## Polar metabolites in fresh and frozen cerebrospinal fluid from adult and embryonic CD-1 mice

Cerebrospinal fluid was drawn from the cisterna magna of adult male and female CD-1 mice (at least three months old) and of embryos at embryonic day 14.5. Each embryonic sample pools the fluid from all embryos of one litter. Samples were analysed either fresh or after freezing, using a targeted HILIC LC-MS panel of central carbon metabolites, amino acids, nucleosides and related polar compounds. The aim was to establish a method that works on microlitre volumes and to compare developing and adult CSF.

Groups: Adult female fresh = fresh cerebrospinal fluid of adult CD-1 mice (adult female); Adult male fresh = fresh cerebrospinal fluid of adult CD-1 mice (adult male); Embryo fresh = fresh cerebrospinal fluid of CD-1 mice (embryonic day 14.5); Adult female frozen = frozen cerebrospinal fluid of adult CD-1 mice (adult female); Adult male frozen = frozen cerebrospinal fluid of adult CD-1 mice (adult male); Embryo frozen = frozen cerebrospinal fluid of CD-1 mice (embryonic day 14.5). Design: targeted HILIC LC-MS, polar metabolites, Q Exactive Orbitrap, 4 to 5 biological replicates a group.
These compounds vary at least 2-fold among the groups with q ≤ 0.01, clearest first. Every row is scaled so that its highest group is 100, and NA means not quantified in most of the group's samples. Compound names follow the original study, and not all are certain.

molecule,Adult female fresh,Adult male fresh,Embryo fresh,Adult female frozen,Adult male frozen,Embryo frozen
N-Acetylglutamine,100,92,4,92,98,4
CAR 4:0,3,3,88,3,3,100
CAR 2:0,4,6,86,5,5,100
Pipecolic acid,5,5,67,6,4,100
Pantothenic acid,17,8,77,16,5,100
Carnitine,9,10,91,8,9,100
CAR 3:0,3,4,77,4,4,100
Homocitrulline,25,2,46,100,5,87
Phosphocreatine,93,71,7,100,100,5
Cystine,13,17,79,6,21,100
Argininosuccinic acid,90,100,12,69,80,6
gamma-Glutamylalanine,8,5,86,5,8,100
Phenylalanine,16,34,70,16,29,100
Glutamine,94,92,16,95,100,17
Mevalonic acid,97,95,16,95,100,18
Ureidosuccinic acid,8,10,100,6,10,79
Nicotinamide,52,64,8,94,100,9
Lysine,33,25,91,25,27,100
Tryptophan,30,22,88,24,20,100
Methionine,31,34,79,17,33,100
myo-Inositol,81,68,23,100,75,24
Glucose 6-phosphate,91,100,30,75,88,28
Glycerol 3-phosphate,88,80,23,76,100,29
Cytosine,33,21,100,30,22,31
Glutathione disulfide,62,100,41,52,66,20
Biotin,35,21,100,31,20,28
N-Formylmethionine,82,100,33,74,90,45
Homocysteine sulfinic acid,29,39,60,40,47,100
Cytidine,36,25,100,35,25,28
AMP,15,35,100,17,38,39
3-Ureidopropionic acid,84,69,40,100,89,34
S-Adenosylmethionine,31,32,90,27,31,100
Threonine,100,32,50,77,32,56
N-Acetylornithine,42,42,100,34,42,99
Uridine,34,42,100,43,40,22
3-Methyl-2-oxopentanoic acid,39,43,69,44,45,100
Creatine,82,89,48,100,95,55
1-Methylnicotinamide,68,47,35,100,72,48
Thymidine,77,48,42,100,48,51
Deoxycytidine,75,46,55,100,59,63

Embryonic CSF is richer in free carnitine, short-chain acylcarnitines, pantothenic acid and several essential amino acids such as lysine, tryptophan and phenylalanine. Adult CSF carries more N-acetylglutamine, glutamine, phosphocreatine, argininosuccinic acid and mevalonic acid. Fresh and frozen samples give broadly similar patterns, though some compounds, such as homocitrulline in adult female CSF, differ with storage. Embryonic fluid is collected in tiny volumes, so some admixture of blood cannot be ruled out.